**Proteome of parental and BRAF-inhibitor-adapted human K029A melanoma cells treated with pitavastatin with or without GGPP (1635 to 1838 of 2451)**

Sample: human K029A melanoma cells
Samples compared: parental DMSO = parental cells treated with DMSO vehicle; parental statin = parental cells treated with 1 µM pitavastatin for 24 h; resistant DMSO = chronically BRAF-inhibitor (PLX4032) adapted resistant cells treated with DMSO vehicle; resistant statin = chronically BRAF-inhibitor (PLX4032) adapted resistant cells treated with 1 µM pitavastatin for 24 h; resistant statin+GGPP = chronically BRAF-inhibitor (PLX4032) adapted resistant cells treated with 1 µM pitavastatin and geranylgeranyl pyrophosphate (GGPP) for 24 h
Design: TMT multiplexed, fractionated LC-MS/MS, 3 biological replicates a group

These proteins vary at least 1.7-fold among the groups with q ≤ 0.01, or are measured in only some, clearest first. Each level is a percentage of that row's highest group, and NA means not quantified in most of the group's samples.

| gene | description | parental DMSO | parental statin | resistant DMSO | resistant statin | resistant statin+GGPP |
| --- | --- | --- | --- | --- | --- | --- |
| BNC2 | Zinc finger protein basonuclin-2 | 98 | 100 | 65 | 44 | 67 |
| STX17 | Syntaxin-17 | 95 | 100 | 51 | 61 | 55 |
| IFIT5 | Interferon-induced protein with tetratricopeptide repeats 5 | 53 | 51 | 100 | 85 | 92 |
| NEO1 | Neogenin | 94 | 100 | 49 | 66 | 49 |
| PURA | Transcriptional activator protein Pur-alpha | 50 | 52 | 100 | 89 | 90 |
| ATP5F1A | ATP synthase F(1) complex subunit alpha, mitochondrial | 94 | 100 | 52 | 57 | 53 |
| TM7SF3 | Transmembrane 7 superfamily member 3 | 97 | 100 | 51 | 67 | 57 |
| ACAA2 | 3-ketoacyl-CoA thiolase, mitochondrial | 51 | 52 | 83 | 100 | 84 |
| STXBP3 | Syntaxin-binding protein 3 | 50 | 53 | 83 | 100 | 85 |
| GRHPR | Glyoxylate reductase/hydroxypyruvate reductase | 100 | 97 | 54 | 52 | 53 |
| CCDC138 | Coiled-coil domain-containing protein 138 | 99 | 100 | 61 | 43 | 55 |
| WIPI1 | WD repeat domain phosphoinositide-interacting protein 1 | 100 | 94 | 40 | 54 | 38 |
| INPP5K | Inositol polyphosphate 5-phosphatase K | 47 | 51 | 81 | 100 | 82 |
| GINS2 | DNA replication complex GINS protein PSF2 | 56 | 51 | 100 | 69 | 99 |
| KARS1 | Lysine--tRNA ligase | 53 | 52 | 100 | 90 | 99 |
| RAB12 | Ras-related protein Rab-12 | 100 | 79 | 88 | 49 | 84 |
| ABCC1 | Multidrug resistance-associated protein 1 | 100 | 100 | 52 | 56 | 56 |
| PITPNM1 | Membrane-associated phosphatidylinositol transfer protein 1 | 41 | 44 | 73 | 100 | 82 |
| SSRP1 | FACT complex subunit SSRP1 | 53 | 52 | 92 | 96 | 100 |
| PLCG1 | 1-phosphatidylinositol 4,5-bisphosphate phosphodiesterase gamma-1 | 99 | 100 | 56 | 52 | 58 |
| TAOK2 | Serine/threonine-protein kinase TAO2 | 92 | 100 | 48 | 65 | 51 |
| ITM2C | Integral membrane protein 2C | 36 | 42 | 45 | 100 | 40 |
| IAH1 | Isoamyl acetate-hydrolyzing esterase 1 homolog | 100 | 87 | 52 | 53 | 47 |
| CBR3 | Carbonyl reductase [NADPH] 3 | 100 | 93 | 49 | 59 | 48 |
| ATP6V0C | V-type proton ATPase 16 kDa proteolipid subunit c | 100 | 83 | 44 | 44 | 47 |
| IARS2 | Isoleucine--tRNA ligase, mitochondrial | 95 | 100 | 51 | 63 | 56 |
| RAB11FIP1 | Rab11 family-interacting protein 1 | 100 | 92 | 40 | 48 | 48 |
| RTN3 | Reticulon-3 | 51 | 50 | 92 | 100 | 94 |
| NIPSNAP2 | Protein NipSnap homolog 2 | 98 | 100 | 59 | 65 | 51 |
| VPS26C | Vacuolar protein sorting-associated protein 26C | 47 | 44 | 93 | 100 | 92 |
| ACTR1B | Beta-centractin | 43 | 44 | 96 | 100 | 93 |
| RNF145 | RING finger protein 145 | 78 | 100 | 48 | 61 | 52 |
| HYOU1 | Hypoxia up-regulated protein 1 | 51 | 56 | 77 | 100 | 93 |
| GPCPD1 | Glycerophosphocholine phosphodiesterase GPCPD1 | 51 | 51 | 90 | 88 | 100 |
| AMPD2 | AMP deaminase 2 | 54 | 52 | 91 | 100 | 96 |
| DYNC1LI2 | Cytoplasmic dynein 1 light intermediate chain 2 | 99 | 100 | 62 | 52 | 55 |
| FAM118A | Protein FAM118A | 100 | 96 | 58 | 52 | 55 |
| C1orf122 | Uncharacterized protein C1orf122 | 47 | 48 | 100 | 88 | 93 |
| DIP2B | Disco-interacting protein 2 homolog B | 95 | 100 | 52 | 60 | 53 |
| C12orf45 | NOP protein chaperone 1 | 100 | 88 | 58 | 43 | 66 |
| HDAC6 | Protein deacetylase HDAC6 | 98 | 100 | 49 | 59 | 56 |
| P3H1 | Prolyl 3-hydroxylase 1 | 47 | 46 | 71 | 100 | 85 |
| RNF214 | RING finger protein 214 | 53 | 51 | 100 | 96 | 96 |
| PTGES2 | Prostaglandin E synthase 2 | 98 | 100 | 53 | 53 | 54 |
| DHX38 | Pre-mRNA-splicing factor ATP-dependent RNA helicase PRP16 | 53 | 54 | 100 | 99 | 95 |
| TSR1 | Pre-rRNA-processing protein TSR1 homolog | 52 | 53 | 98 | 84 | 100 |
| MAPK1 | Mitogen-activated protein kinase 1 | 100 | 96 | 55 | 56 | 52 |
| AEBP1 | Adipocyte enhancer-binding protein 1 | 43 | 49 | 55 | 100 | 66 |
| NLRX1 | NLR family member X1 | 48 | 48 | 70 | 100 | 75 |
| CD44 | CD44 antigen | 52 | 56 | 91 | 95 | 100 |
| CAP2 | Adenylyl cyclase-associated protein 2 | 100 | 98 | 52 | 53 | 58 |
| VPS13A | Intermembrane lipid transfer protein VPS13A | 94 | 100 | 51 | 59 | 58 |
| NT5C2 | Cytosolic purine 5'-nucleotidase | 52 | 53 | 97 | 93 | 100 |
| BABAM1 | BRISC and BRCA1-A complex member 1 | 53 | 51 | 100 | 99 | 94 |
| PITRM1 | Presequence protease, mitochondrial | 93 | 100 | 54 | 59 | 52 |
| ARV1 | Protein ARV1 | 91 | 100 | 51 | 50 | 55 |
| ID3 | DNA-binding protein inhibitor ID-3 | 100 | 95 | 55 | 38 | 70 |
| PPP3CA | Protein phosphatase 3 catalytic subunit alpha | 53 | 53 | 97 | 100 | 91 |
| WDR6 | WD repeat-containing protein 6 | 42 | 48 | 92 | 88 | 100 |
| TAFAZZIN | Tafazzin | 98 | 100 | 47 | 64 | 49 |
| PIK3R1 | Phosphatidylinositol 3-kinase regulatory subunit alpha | 100 | 99 | 54 | 52 | 47 |
| SYNJ1 | Synaptojanin-1 | 95 | 100 | 52 | 57 | 54 |
| EEIG2 | EEIG family member 2 | 94 | 100 | 40 | 49 | 41 |
| TASOR | Protein TASOR | 53 | 53 | 91 | 100 | 99 |
| FAS | Tumor necrosis factor receptor superfamily member 6 | 45 | 51 | 83 | 100 | 94 |
| ADAM10 | Disintegrin and metalloproteinase domain-containing protein 10 | 93 | 100 | 51 | 85 | 58 |
| ECI1 | Enoyl-CoA delta isomerase 1, mitochondrial | 93 | 100 | 57 | 63 | 51 |
| NAGLU | Alpha-N-acetylglucosaminidase | 97 | 100 | 48 | 41 | 43 |
| HMG20B | SWI/SNF-related matrix-associated actin-dependent regulator of chromatin subfamily E member 1-related | 100 | 99 | 51 | 59 | 52 |
| LIMS1 | LIM and senescent cell antigen-like-containing domain protein 1 | 100 | 95 | 54 | 51 | 58 |
| GCOM1 | GRINL1A combined protein 15 | 57 | 50 | 100 | 96 | 96 |
| ICAM1 | Intercellular adhesion molecule 1 | 85 | 100 | 52 | 82 | 54 |
| MBOAT2 | Membrane-bound glycerophospholipid O-acyltransferase 2 | 93 | 100 | 50 | 64 | 54 |
| QPCTL | Glutaminyl-peptide cyclotransferase-like protein | 96 | 100 | 46 | 50 | 46 |
| HMGCL | Hydroxymethylglutaryl-CoA lyase, mitochondrial | 96 | 100 | 53 | 73 | 49 |
| TMEM223 | Transmembrane protein 223 | 57 | 52 | 100 | 86 | 92 |
| IQSEC1 | IQ motif and SEC7 domain-containing protein 1 | 46 | 44 | 86 | 100 | 96 |
| METAP2 | Methionine aminopeptidase 2 | 52 | 54 | 100 | 85 | 88 |
| MINDY2 | Ubiquitin carboxyl-terminal hydrolase MINDY-2 | 100 | 93 | 52 | 44 | 51 |
| AIFM1 | Apoptosis-inducing factor 1, mitochondrial | 98 | 100 | 52 | 62 | 58 |
| MGAT2 | Alpha-1,6-mannosyl-glycoprotein 2-beta-N-acetylglucosaminyltransferase | 50 | 53 | 90 | 100 | 85 |
| TMUB2 | Transmembrane and ubiquitin-like domain-containing protein 2 | 100 | 98 | 47 | 58 | 59 |
| POLG2 | DNA polymerase subunit gamma-2 | 55 | 52 | 89 | 100 | 90 |
| ALDOC | Fructose-bisphosphate aldolase C | 52 | 52 | 97 | 100 | 89 |
| TRIT1 | tRNA dimethylallyltransferase | 45 | 57 | 59 | 67 | 100 |
| ASNSD1 | Asparagine synthetase domain-containing protein 1 | 100 | 96 | 55 | 43 | 56 |
| CALU | Calumenin | 100 | 81 | 50 | 85 | 68 |
| PHF19 | PHD finger protein 19 | 41 | 47 | 100 | 83 | 98 |
| MTDH | Protein LYRIC | 100 | 100 | 53 | 66 | 55 |
| AURKB | Aurora kinase B | 89 | 82 | 100 | 50 | 92 |
| PYGB | Glycogen phosphorylase, brain form | 52 | 53 | 87 | 100 | 89 |
| PUS3 | tRNA pseudouridine(38/39) synthase | 48 | 51 | 100 | 86 | 92 |
| F8A1 | 40-kDa huntingtin-associated protein | 50 | 49 | 100 | 98 | 89 |
| METTL5 | Methyltransferase-like protein 5 | 100 | 90 | 52 | 40 | 46 |
| RAF1 | RAF proto-oncogene serine/threonine-protein kinase | 54 | 52 | 97 | 90 | 100 |
| AP1S1 | AP complex subunit sigma | 51 | 48 | 100 | 89 | 91 |
| RLIG1 | RNA ligase 1 | 52 | 51 | 100 | 71 | 86 |
| SGTB | Small glutamine-rich tetratricopeptide repeat-containing protein beta | 100 | 99 | 46 | 53 | 53 |
| PLPP2 | Phospholipid phosphatase 2 | 50 | 47 | 85 | 100 | 81 |
| ILRUN | Protein ILRUN | 100 | 88 | 47 | 50 | 49 |
| RRAGB | Ras-related GTP-binding protein B | 100 | 95 | 52 | 57 | 56 |
| PITHD1 | PITH domain-containing protein 1 | 100 | 96 | 55 | 53 | 53 |
| AIFM2 | Ferroptosis suppressor protein 1 | 100 | 95 | 48 | 48 | 49 |
| CERT1 | Ceramide transfer protein | 94 | 100 | 52 | 64 | 54 |
| P4HB | Protein disulfide-isomerase | 97 | 100 | 53 | 62 | 56 |
| VPS16 | Vacuolar protein sorting-associated protein 16 homolog | 100 | 100 | 53 | 56 | 55 |
| TEP1 | Telomerase protein component 1 | 37 | 44 | 71 | 100 | 73 |
| OSGEPL1 | tRNA N6-adenosine threonylcarbamoyltransferase, mitochondrial | 90 | 100 | 51 | 54 | 50 |
| MTX2 | Metaxin-2 | 100 | 99 | 59 | 56 | 53 |
| HAGH | Hydroxyacylglutathione hydrolase, mitochondrial | 100 | 96 | 51 | 62 | 53 |
| NAGK | N-acetyl-D-glucosamine kinase | 100 | 96 | 53 | 62 | 56 |
| STK3 | Serine/threonine-protein kinase 3 | 52 | 53 | 100 | 81 | 98 |
| KLHDC4 | Kelch domain-containing protein 4 | 52 | 50 | 94 | 80 | 100 |
| EXOSC3 | Exosome complex component RRP40 | 54 | 53 | 100 | 92 | 97 |
| AHSA1 | Activator of 90 kDa heat shock protein ATPase homolog 1 | 56 | 53 | 99 | 89 | 100 |
| HNRNPUL2 | Heterogeneous nuclear ribonucleoprotein U-like protein 2 | 52 | 53 | 83 | 100 | 87 |
| NAXD | ATP-dependent (S)-NAD(P)H-hydrate dehydratase | 56 | 52 | 91 | 100 | 85 |
| SNX7 | Sorting nexin-7 | 53 | 52 | 100 | 99 | 89 |
| ARID3A | AT-rich interactive domain-containing protein 3A | 96 | 100 | 51 | 59 | 49 |
| GNPNAT1 | Glucosamine 6-phosphate N-acetyltransferase | 49 | 51 | 100 | 84 | 87 |
| LCMT2 | tRNA wybutosine-synthesizing protein 4 | 46 | 45 | 100 | 84 | 91 |
| HDHD5 | Haloacid dehalogenase-like hydrolase domain-containing 5 | 100 | 100 | 57 | 58 | 52 |
| SCRN3 | Secernin-3 | 100 | 93 | 56 | 53 | 50 |
| PRR12 | Proline-rich protein 12 | 54 | 54 | 99 | 100 | 92 |
| KATNB1 | Katanin p80 WD40 repeat-containing subunit B1 | 55 | 53 | 96 | 93 | 100 |
| CHTF18 | Chromosome transmission fidelity protein 18 homolog | 51 | 46 | 93 | 100 | 99 |
| AKAP11 | A-kinase anchor protein 11 | 54 | 55 | 100 | 93 | 98 |
| CYP20A1 | Cytochrome P450 20A1 | 53 | 57 | 100 | 99 | 98 |
| CLIP1 | CAP-Gly domain-containing linker protein 1 | 100 | 100 | 55 | 56 | 54 |
| PNPLA6 | Patatin-like phospholipase domain-containing protein 6 | 51 | 54 | 74 | 100 | 77 |
| DENND10P1 | Putative DENN domain-containing protein 10 B | 100 | 98 | 54 | 57 | 53 |
| TCEAL4 | Transcription elongation factor A protein-like 4 | 100 | 96 | 68 | 51 | 67 |
| PCYOX1 | Prenylcysteine oxidase 1 | 99 | 100 | 51 | 63 | 53 |
| PDLIM5 | PDZ and LIM domain protein 5 | 54 | 53 | 100 | 76 | 97 |
| SELENOS | Selenoprotein S | 92 | 100 | 53 | 72 | 53 |
| USP22 | Ubiquitin carboxyl-terminal hydrolase 22 | 51 | 51 | 92 | 70 | 100 |
| FKBP9 | Peptidyl-prolyl cis-trans isomerase FKBP9 | 95 | 100 | 52 | 72 | 58 |
| NUDT3 | Diphosphoinositol polyphosphate phosphohydrolase 1 | 100 | 95 | 55 | 53 | 49 |
| MAPK14 | Mitogen-activated protein kinase 14 | 100 | 95 | 54 | 50 | 57 |
| ENTPD6 | Ectonucleoside triphosphate diphosphohydrolase 6 | 100 | 100 | 51 | 61 | 50 |
| TXLNG | Gamma-taxilin | 53 | 53 | 95 | 73 | 100 |
| SOX5 | Transcription factor SOX-5 | 48 | 47 | 58 | 100 | 45 |
| HYI | Putative hydroxypyruvate isomerase | 40 | 44 | 100 | 80 | 85 |
| GINS3 | DNA replication complex GINS protein PSF3 | 59 | 52 | 100 | 77 | 97 |
| EIF2B1 | Translation initiation factor eIF2B subunit alpha | 56 | 53 | 100 | 87 | 94 |
| CXADR | Coxsackievirus and adenovirus receptor | 90 | 100 | 40 | 52 | 37 |
| KRT19 | Keratin, type I cytoskeletal 19 | 100 | 13 | 16 | 35 | 11 |
| TACC2 | Transforming acidic coiled-coil-containing protein 2 | 52 | 55 | 100 | 96 | 98 |
| ATP6AP2 | Renin receptor | 96 | 100 | 51 | 57 | 46 |
| PALS1 | Protein PALS1 | 54 | 55 | 100 | 100 | 95 |
| SAP30 | Histone deacetylase complex subunit SAP30 | 50 | 48 | 95 | 100 | 92 |
| CDC123 | Translation initiation factor eIF2 assembly protein | 52 | 52 | 100 | 60 | 86 |
| MCM5 | DNA replication licensing factor MCM5 | 53 | 55 | 91 | 89 | 100 |
| POMK | Protein O-mannose kinase | 95 | 100 | 56 | 57 | 50 |
| ATP5F1B | ATP synthase F(1) complex subunit beta, mitochondrial | 99 | 100 | 55 | 58 | 54 |
| ITGB5 | Integrin beta-5 | 52 | 53 | 90 | 100 | 86 |
| ARHGEF12 | Rho guanine nucleotide exchange factor 12 | 49 | 51 | 86 | 100 | 96 |
| GINS1 | DNA replication complex GINS protein PSF1 | 58 | 52 | 100 | 68 | 87 |
| FUNDC2 | FUN14 domain-containing protein 2 | 100 | 98 | 64 | 53 | 58 |
| CRAT | Carnitine O-acetyltransferase | 100 | 95 | 50 | 94 | 53 |
| TWF2 | Twinfilin-2 | 54 | 55 | 97 | 100 | 88 |
| PRDX6 | Peroxiredoxin-6 | 58 | 53 | 100 | 93 | 88 |
| RNASEH2A | Ribonuclease H2 subunit A | 52 | 51 | 100 | 72 | 90 |
| DPH1 | 2-(3-amino-3-carboxypropyl)histidine synthase subunit 1 | 53 | 50 | 100 | 84 | 100 |
| PPP1R18 | Phostensin | 53 | 57 | 100 | 94 | 88 |
| GUK1 | Guanylate kinase | 98 | 100 | 51 | 60 | 54 |
| NEMP1 | Nuclear envelope integral membrane protein 1 | 97 | 100 | 50 | 65 | 62 |
| MICALL1 | MICAL-like protein 1 | 55 | 55 | 96 | 100 | 99 |
| SMAD3 | Mothers against decapentaplegic homolog 3 | 44 | 46 | 100 | 81 | 85 |
| OSBPL10 | Oxysterol-binding protein-related protein 10 | 53 | 54 | 100 | 97 | 90 |
| SSX2IP | Afadin- and alpha-actinin-binding protein | 93 | 100 | 54 | 46 | 46 |
| MYL12A | Myosin regulatory light chain 12A | 100 | 92 | 53 | 54 | 67 |
| TACC1 | Transforming acidic coiled-coil-containing protein 1 | 100 | 100 | 62 | 57 | 54 |
| CNN3 | Calponin-3 | 55 | 54 | 100 | 62 | 96 |
| WDR54 | WD repeat-containing protein 54 | 47 | 43 | 100 | 70 | 88 |
| TSN | Translin | 99 | 100 | 56 | 54 | 52 |
| CHID1 | Chitinase domain-containing protein 1 | 98 | 100 | 55 | 55 | 56 |
| ENG | Endoglin | 46 | 49 | 65 | 100 | 98 |
| MAP4K2 | Mitogen-activated protein kinase kinase kinase kinase 2 | 100 | 98 | 50 | 59 | 52 |
| MRPS6 | Small ribosomal subunit protein bS6m | 54 | 55 | 98 | 100 | 83 |
| NTPCR | Cancer-related nucleoside-triphosphatase | 100 | 97 | 62 | 53 | 60 |
| GAK | Cyclin-G-associated kinase | 54 | 57 | 100 | 100 | 92 |
| THUMPD3 | tRNA (guanine(6)-N(2))-methyltransferase THUMP3 | 56 | 54 | 97 | 89 | 100 |
| TANC2 | Protein TANC2 | 98 | 100 | 46 | 70 | 55 |
| UBXN1 | UBX domain-containing protein 1 | 58 | 54 | 98 | 100 | 97 |
| TCF12 | Transcription factor 12 | 53 | 56 | 100 | 75 | 97 |
| SLK | STE20-like serine/threonine-protein kinase | 54 | 54 | 88 | 100 | 91 |
| ACAD9 | Complex I assembly factor ACAD9, mitochondrial | 98 | 100 | 54 | 64 | 57 |
| EPS15 | Epidermal growth factor receptor substrate 15 | 100 | 95 | 58 | 56 | 54 |
| HEXB | Beta-hexosaminidase subunit beta | 100 | 94 | 59 | 54 | 57 |
| BAZ2B | Bromodomain adjacent to zinc finger domain protein 2B | 100 | 96 | 43 | 59 | 49 |
| FTO | Alpha-ketoglutarate-dependent dioxygenase FTO | 55 | 54 | 100 | 93 | 94 |
| OSBPL8 | Oxysterol-binding protein-related protein 8 | 99 | 100 | 54 | 66 | 58 |
| MPDZ | Multiple PDZ domain protein | 54 | 55 | 90 | 100 | 90 |
| IMMP2L | Mitochondrial inner membrane protease subunit 2 | 47 | 52 | 100 | 88 | 96 |
| SDHAF3 | Succinate dehydrogenase assembly factor 3, mitochondrial | 100 | 95 | 52 | 48 | 52 |
| ZNF280C | Zinc finger protein 280C | 95 | 100 | 64 | 52 | 63 |
| NFX1 | Transcriptional repressor NF-X1 | 100 | 100 | 55 | 54 | 59 |
| TBC1D2B | TBC1 domain family member 2B | 100 | 95 | 56 | 53 | 67 |
| TLE3 | Transducin-like enhancer protein 3 | 97 | 100 | 51 | 50 | 51 |
| RBM17 | Splicing factor 45 | 95 | 100 | 58 | 60 | 54 |
| CAT | Catalase | 100 | 99 | 54 | 65 | 58 |
| KLHL13 | Kelch-like protein 13 | 53 | 53 | 100 | 91 | 94 |
| TRPM7 | Transient receptor potential cation channel subfamily M member 7 | 98 | 100 | 49 | 60 | 53 |